Streptococcus pneumoniae strains BHN100 and BHN418 grown in standard versus nasal-fluid-like metal medium: whole-cell proteome (rows 1–78 of 315)

Two pneumococcal strains, BHN100 (serotype 19F) and BHN418 (serotype 6B), were grown to logarithmic phase in a standard chemically defined medium (CDM) or in a version whose transition-metal levels were matched to those measured in human nasal fluid (IVM-CDM). Whole cells were lysed and their proteins measured by label-free shotgun proteomics. The aim was to find proteins, especially surface-exposed ones, that are more abundant under conditions resembling the nasopharynx, the bacterium's natural niche, as candidate vaccine antigens. Metals such as manganese, zinc and iron are taken up by dedicated ABC transporters, whose production responds to how much of each metal is available.

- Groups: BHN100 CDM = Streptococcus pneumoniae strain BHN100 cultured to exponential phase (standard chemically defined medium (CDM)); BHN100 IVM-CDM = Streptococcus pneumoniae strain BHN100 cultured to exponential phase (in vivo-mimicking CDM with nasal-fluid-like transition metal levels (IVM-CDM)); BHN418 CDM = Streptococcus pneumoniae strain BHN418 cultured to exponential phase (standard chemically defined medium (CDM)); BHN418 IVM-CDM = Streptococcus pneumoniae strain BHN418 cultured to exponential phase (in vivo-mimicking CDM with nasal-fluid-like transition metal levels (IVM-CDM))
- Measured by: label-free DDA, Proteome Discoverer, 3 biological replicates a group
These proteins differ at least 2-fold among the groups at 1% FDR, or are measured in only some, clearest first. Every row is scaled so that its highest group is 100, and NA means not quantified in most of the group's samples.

{"Id": "sp_0357", "Protein name": "UDP-N-acetylglucosamine-2-epimerase", "BHN100 CDM": 77, "BHN100 IVM-CDM": 100, "BHN418 CDM": "<1", "BHN418 IVM-CDM": "<1"}
{"Id": "SP_0166", "Protein name": "pyridoxal-dependent decarboxylase", "BHN100 CDM": "<1", "BHN100 IVM-CDM": "<1", "BHN418 CDM": 100, "BHN418 IVM-CDM": 66}
{"Id": "SP_1063", "Protein name": "ABC transporter permease", "BHN100 CDM": "<1", "BHN100 IVM-CDM": "<1", "BHN418 CDM": 89, "BHN418 IVM-CDM": 100}
{"Id": "SP_1871", "Protein name": "iron-compound ABC transporter ATP-binding protein", "BHN100 CDM": 100, "BHN100 IVM-CDM": 4, "BHN418 CDM": 48, "BHN418 IVM-CDM": "<1"}
{"Id": "SP_0167", "Protein name": "Uncharacterized protein", "BHN100 CDM": 2, "BHN100 IVM-CDM": 1, "BHN418 CDM": 100, "BHN418 IVM-CDM": 73}
{"Id": "psaA", "Protein name": "Manganese ABC transporter substrate-binding lipoprotein PsaA", "BHN100 CDM": 3, "BHN100 IVM-CDM": 100, "BHN418 CDM": 2, "BHN418 IVM-CDM": 67}
{"Id": "SP_1706", "Protein name": "Uncharacterized protein", "BHN100 CDM": "<1", "BHN100 IVM-CDM": "<1", "BHN418 CDM": 13, "BHN418 IVM-CDM": 100}
{"Id": "SP_0163", "Protein name": "transcriptional regulator PlcR", "BHN100 CDM": "NA", "BHN100 IVM-CDM": "<1", "BHN418 CDM": 100, "BHN418 IVM-CDM": 59}
{"Id": "SP_0255", "Protein name": "acetyltransferase", "BHN100 CDM": 100, "BHN100 IVM-CDM": 74, "BHN418 CDM": "<1", "BHN418 IVM-CDM": "NA"}
{"Id": "dpnD", "Protein name": "Protein DpnD", "BHN100 CDM": 95, "BHN100 IVM-CDM": 100, "BHN418 CDM": 2, "BHN418 IVM-CDM": 1}
{"Id": "SP_1572", "Protein name": "non-heme iron-containing ferritin", "BHN100 CDM": 2, "BHN100 IVM-CDM": 40, "BHN418 CDM": 6, "BHN418 IVM-CDM": 100}
{"Id": "SP_1705", "Protein name": "Uncharacterized protein", "BHN100 CDM": 2, "BHN100 IVM-CDM": 2, "BHN418 CDM": 15, "BHN418 IVM-CDM": 100}
{"Id": "SP_1325", "Protein name": "Gfo/Idh/MocA family oxidoreductase", "BHN100 CDM": 100, "BHN100 IVM-CDM": 75, "BHN418 CDM": 2, "BHN418 IVM-CDM": "<1"}
{"Id": "sp_1648", "Protein name": "manganese ABC transporter ATP-binding protein", "BHN100 CDM": 4, "BHN100 IVM-CDM": 100, "BHN418 CDM": 4, "BHN418 IVM-CDM": 95}
{"Id": "sp_0977", "Protein name": "tellurite resistance protein TehB", "BHN100 CDM": 8, "BHN100 IVM-CDM": 4, "BHN418 CDM": 100, "BHN418 IVM-CDM": 73}
{"Id": "SP_1872", "Protein name": "iron-compound ABC transporter iron-compound-binding protein", "BHN100 CDM": 100, "BHN100 IVM-CDM": 7, "BHN418 CDM": 93, "BHN418 IVM-CDM": 4}
{"Id": "SP_0638", "Protein name": "ABC transporter, permease protein", "BHN100 CDM": 100, "BHN100 IVM-CDM": 78, "BHN418 CDM": "NA", "BHN418 IVM-CDM": "<1"}
{"Id": "SP_1429", "Protein name": "U32 family peptidase", "BHN100 CDM": 17, "BHN100 IVM-CDM": 100, "BHN418 CDM": 3, "BHN418 IVM-CDM": 57}
{"Id": "sp_0599", "Protein name": "transmembrane protein Vexp1", "BHN100 CDM": 100, "BHN100 IVM-CDM": 50, "BHN418 CDM": 8, "BHN418 IVM-CDM": 2}
{"Id": "SP_1057", "Protein name": "transcriptional regulator PlcR", "BHN100 CDM": 4, "BHN100 IVM-CDM": 4, "BHN418 CDM": 100, "BHN418 IVM-CDM": 99}
{"Id": "SP_0332", "Protein name": "DUF3278 domain-containing protein", "BHN100 CDM": "NA", "BHN100 IVM-CDM": 1, "BHN418 CDM": 100, "BHN418 IVM-CDM": 28}
{"Id": "SP_0473", "Protein name": "ROK family protein", "BHN100 CDM": 92, "BHN100 IVM-CDM": 100, "BHN418 CDM": "NA", "BHN418 IVM-CDM": 1}
{"Id": "sp_0600", "Protein name": "ABC transporter ATP-binding protein", "BHN100 CDM": 100, "BHN100 IVM-CDM": 35, "BHN418 CDM": 17, "BHN418 IVM-CDM": 6}
{"Id": "SP_0312", "Protein name": "glycosyl hydrolase", "BHN100 CDM": 9, "BHN100 IVM-CDM": 8, "BHN418 CDM": 100, "BHN418 IVM-CDM": 82}
{"Id": "SP_1704", "Protein name": "ABC transporter ATP-binding protein", "BHN100 CDM": 2, "BHN100 IVM-CDM": 1, "BHN418 CDM": 27, "BHN418 IVM-CDM": 100}
{"Id": "sp_0626", "Protein name": "branched-chain amino acid transport system II carrier protein", "BHN100 CDM": 36, "BHN100 IVM-CDM": 1, "BHN418 CDM": 100, "BHN418 IVM-CDM": 12}
{"Id": "SP_0667", "Protein name": "choline-binding protein", "BHN100 CDM": 3, "BHN100 IVM-CDM": 8, "BHN418 CDM": 81, "BHN418 IVM-CDM": 100}
{"Id": "sp_2136", "Protein name": "choline binding protein PcpA", "BHN100 CDM": "<1", "BHN100 IVM-CDM": 17, "BHN418 CDM": 11, "BHN418 IVM-CDM": 100}
{"Id": "SP_1578", "Protein name": "Methyltransferase", "BHN100 CDM": 100, "BHN100 IVM-CDM": 14, "BHN418 CDM": 66, "BHN418 IVM-CDM": 5}
{"Id": "SP_1329", "Protein name": "N-acetylneuraminate lyase", "BHN100 CDM": 100, "BHN100 IVM-CDM": 74, "BHN418 CDM": 2, "BHN418 IVM-CDM": 1}
{"Id": "sp_1185", "Protein name": "PTS system lactose-specific transporter subunit IIBC", "BHN100 CDM": 2, "BHN100 IVM-CDM": 17, "BHN418 CDM": 57, "BHN418 IVM-CDM": 100}
{"Id": "sp_0601", "Protein name": "transmembrane protein Vexp3", "BHN100 CDM": 100, "BHN100 IVM-CDM": 55, "BHN418 CDM": 12, "BHN418 IVM-CDM": 9}
{"Id": "SP_0795", "Protein name": "PEP-utilizing enzymes family protein", "BHN100 CDM": 77, "BHN100 IVM-CDM": 100, "BHN418 CDM": 1, "BHN418 IVM-CDM": 3}
{"Id": "SP_0641", "Protein name": "serine protease", "BHN100 CDM": 9, "BHN100 IVM-CDM": 100, "BHN418 CDM": 5, "BHN418 IVM-CDM": 51}
{"Id": "SP_0636", "Protein name": "ABC transporter ATP-binding protein", "BHN100 CDM": 100, "BHN100 IVM-CDM": 92, "BHN418 CDM": 11, "BHN418 IVM-CDM": 14}
{"Id": "SP_0119", "Protein name": "MutT/nudix family protein", "BHN100 CDM": 6, "BHN100 IVM-CDM": 7, "BHN418 CDM": 100, "BHN418 IVM-CDM": 87}
{"Id": "SP_0887", "Protein name": "type I restriction-modification system subunit S", "BHN100 CDM": 9, "BHN100 IVM-CDM": 4, "BHN418 CDM": 85, "BHN418 IVM-CDM": 100}
{"Id": "SP_0987", "Protein name": "Lysozyme", "BHN100 CDM": 6, "BHN100 IVM-CDM": 18, "BHN418 CDM": 52, "BHN418 IVM-CDM": 100}
{"Id": "flavoprotein", "Protein name": "namex168", "BHN100 CDM": 9, "BHN100 IVM-CDM": 9, "BHN418 CDM": 95, "BHN418 IVM-CDM": 100}
{"Id": "SP_1061", "Protein name": "protein kinase", "BHN100 CDM": 2, "BHN100 IVM-CDM": 2, "BHN418 CDM": 83, "BHN418 IVM-CDM": 100}
{"Id": "rlmH", "Protein name": "Ribosomal RNA large subunit methyltransferase H", "BHN100 CDM": 4, "BHN100 IVM-CDM": 6, "BHN418 CDM": 76, "BHN418 IVM-CDM": 100}
{"Id": "cpsB", "Protein name": "Tyrosine-protein phosphatase CpsB", "BHN100 CDM": 8, "BHN100 IVM-CDM": 12, "BHN418 CDM": 100, "BHN418 IVM-CDM": 84}
{"Id": "SP_0606", "Protein name": "oxidoreductase", "BHN100 CDM": 10, "BHN100 IVM-CDM": 28, "BHN418 CDM": 100, "BHN418 IVM-CDM": 87}
{"Id": "sp_1002", "Protein name": "adhesion lipoprotein", "BHN100 CDM": 14, "BHN100 IVM-CDM": 40, "BHN418 CDM": 40, "BHN418 IVM-CDM": 100}
{"Id": "adhE", "Protein name": "Aldehyde-alcohol dehydrogenase", "BHN100 CDM": 17, "BHN100 IVM-CDM": 89, "BHN418 CDM": 32, "BHN418 IVM-CDM": 100}
{"Id": "pyrK", "Protein name": "Dihydroorotate dehydrogenase B (NAD(+)), electron transfer subunit", "BHN100 CDM": 6, "BHN100 IVM-CDM": 82, "BHN418 CDM": 13, "BHN418 IVM-CDM": 100}
{"Id": "SP_1716", "Protein name": "ABC-2 type transporter transmembrane domain-containing protein", "BHN100 CDM": 100, "BHN100 IVM-CDM": 64, "BHN418 CDM": 14, "BHN418 IVM-CDM": 25}
{"Id": "SP_1784", "Protein name": "Peptidase M50 domain-containing protein", "BHN100 CDM": 93, "BHN100 IVM-CDM": 100, "BHN418 CDM": 12, "BHN418 IVM-CDM": 5}
{"Id": "SP_1710", "Protein name": "nitroreductase", "BHN100 CDM": 17, "BHN100 IVM-CDM": 27, "BHN418 CDM": 100, "BHN418 IVM-CDM": 95}
{"Id": "sp_1270", "Protein name": "zinc-containing alcohol dehydrogenase", "BHN100 CDM": 19, "BHN100 IVM-CDM": 21, "BHN418 CDM": 80, "BHN418 IVM-CDM": 100}
{"Id": "zmpB", "Protein name": "Zinc metalloprotease ZmpB", "BHN100 CDM": 100, "BHN100 IVM-CDM": 81, "BHN418 CDM": 20, "BHN418 IVM-CDM": 16}
{"Id": "SP_0144", "Protein name": "CAAX prenyl protease 2/Lysostaphin resistance protein A-like domain-containing protein", "BHN100 CDM": 97, "BHN100 IVM-CDM": 100, "BHN418 CDM": 9, "BHN418 IVM-CDM": 7}
{"Id": "SP_1802", "Protein name": "Alkaline shock response membrane anchor protein AmaP", "BHN100 CDM": 65, "BHN100 IVM-CDM": 100, "BHN418 CDM": 16, "BHN418 IVM-CDM": 33}
{"Id": "SP_0577", "Protein name": "PTS system beta-glucosides-specific transporter subunit IIABC", "BHN100 CDM": 7, "BHN100 IVM-CDM": 26, "BHN418 CDM": 16, "BHN418 IVM-CDM": 100}
{"Id": "sp_2190", "Protein name": "choline binding protein A", "BHN100 CDM": 16, "BHN100 IVM-CDM": 18, "BHN418 CDM": 100, "BHN418 IVM-CDM": 84}
{"Id": "SP_0112", "Protein name": "amino acid ABC transporter substrate-binding protein", "BHN100 CDM": 13, "BHN100 IVM-CDM": 15, "BHN418 CDM": 100, "BHN418 IVM-CDM": 39}
{"Id": "sp_1203", "Protein name": "transcriptional repressor", "BHN100 CDM": 85, "BHN100 IVM-CDM": 100, "BHN418 CDM": 21, "BHN418 IVM-CDM": 62}
{"Id": "SP_0637", "Protein name": "Membrane protein", "BHN100 CDM": 25, "BHN100 IVM-CDM": 22, "BHN418 CDM": 95, "BHN418 IVM-CDM": 100}
{"Id": "SP_1804", "Protein name": "general stress protein 24", "BHN100 CDM": 60, "BHN100 IVM-CDM": 100, "BHN418 CDM": 20, "BHN418 IVM-CDM": 33}
{"Id": "SP_1531", "Protein name": "CsbD-like domain-containing protein", "BHN100 CDM": 19, "BHN100 IVM-CDM": 21, "BHN418 CDM": 100, "BHN418 IVM-CDM": 66}
{"Id": "tpx", "Protein name": "Thiol peroxidase", "BHN100 CDM": 78, "BHN100 IVM-CDM": 19, "BHN418 CDM": 100, "BHN418 IVM-CDM": 22}
{"Id": "SP_0950", "Protein name": "acetyltransferase", "BHN100 CDM": 78, "BHN100 IVM-CDM": 100, "BHN418 CDM": 8, "BHN418 IVM-CDM": 18}
{"Id": "lacG2", "Protein name": "6-phospho-beta-galactosidase 2", "BHN100 CDM": 100, "BHN100 IVM-CDM": 74, "BHN418 CDM": 24, "BHN418 IVM-CDM": 14}
{"Id": "SP_1745", "Protein name": "isochorismatase", "BHN100 CDM": 100, "BHN100 IVM-CDM": 98, "BHN418 CDM": 22, "BHN418 IVM-CDM": 25}
{"Id": "sp_0527", "Protein name": "sensor histidine kinase BlpH", "BHN100 CDM": 100, "BHN100 IVM-CDM": 84, "BHN418 CDM": 22, "BHN418 IVM-CDM": 13}
{"Id": "SP_2117", "Protein name": "Brp/Blh family beta-carotene 15,15'-monooxygenase", "BHN100 CDM": 100, "BHN100 IVM-CDM": 68, "BHN418 CDM": "NA", "BHN418 IVM-CDM": 10}
{"Id": "trhO", "Protein name": "tRNA uridine(34) hydroxylase", "BHN100 CDM": 93, "BHN100 IVM-CDM": 18, "BHN418 CDM": 100, "BHN418 IVM-CDM": 17}
{"Id": "ruvA", "Protein name": "Holliday junction branch migration complex subunit RuvA", "BHN100 CDM": 100, "BHN100 IVM-CDM": 51, "BHN418 CDM": 57, "BHN418 IVM-CDM": 20}
{"Id": "H-INV:HIT000015463", "Protein name": "", "BHN100 CDM": 100, "BHN100 IVM-CDM": 50, "BHN418 CDM": 10, "BHN418 IVM-CDM": 7}
{"Id": "SP_0901", "Protein name": "Uncharacterized protein", "BHN100 CDM": 100, "BHN100 IVM-CDM": 96, "BHN418 CDM": 22, "BHN418 IVM-CDM": 27}
{"Id": "SP_0204", "Protein name": "acetyltransferase", "BHN100 CDM": 65, "BHN100 IVM-CDM": 19, "BHN418 CDM": 100, "BHN418 IVM-CDM": 27}
{"Id": "cpsD", "Protein name": "Tyrosine-protein kinase CpsD", "BHN100 CDM": 100, "BHN100 IVM-CDM": 86, "BHN418 CDM": 23, "BHN418 IVM-CDM": 26}
{"Id": "pyrDB", "Protein name": "Dihydroorotate dehydrogenase B (NAD(+)), catalytic subunit", "BHN100 CDM": 100, "BHN100 IVM-CDM": 5, "BHN418 CDM": 44, "BHN418 IVM-CDM": 51}
{"Id": "tarI", "Protein name": "Ribitol-5-phosphate cytidylyltransferase", "BHN100 CDM": 26, "BHN100 IVM-CDM": 24, "BHN418 CDM": 88, "BHN418 IVM-CDM": 100}
{"Id": "gtfB", "Protein name": "UDP-N-acetylglucosamine--peptide N-acetylglucosaminyltransferase stabilizing protein GtfB", "BHN100 CDM": 6, "BHN100 IVM-CDM": "NA", "BHN418 CDM": 100, "BHN418 IVM-CDM": 90}
{"Id": "SP_1805", "Protein name": "UPF0337 protein SP_1805", "BHN100 CDM": 31, "BHN100 IVM-CDM": 100, "BHN418 CDM": 20, "BHN418 IVM-CDM": 45}
{"Id": "sp_0459", "Protein name": "formate acetyltransferase", "BHN100 CDM": 100, "BHN100 IVM-CDM": 41, "BHN418 CDM": 44, "BHN418 IVM-CDM": 28}
{"Id": "sp_0377", "Protein name": "choline binding protein C", "BHN100 CDM": 66, "BHN100 IVM-CDM": 100, "BHN418 CDM": 13, "BHN418 IVM-CDM": 18}

In both strains the manganese uptake lipoprotein PsaA and its ATP-binding partner are higher in the nasal-like medium, while the SP_1871/SP_1872 iron-compound ABC transporter falls to near the detection floor. Ferritin rises in the nasal-like medium, so the two media clearly differ in the metal supply the bacteria sense. Spectra were matched against TIGR4 sequences, so names follow TIGR4 annotation, and proteins not encoded in TIGR4 would not be detected; several rows, such as SP_0166, SP_0167 and SP_0163, differ mainly between the strains rather than between the media, probably reflecting differences in gene content or expression between the strains.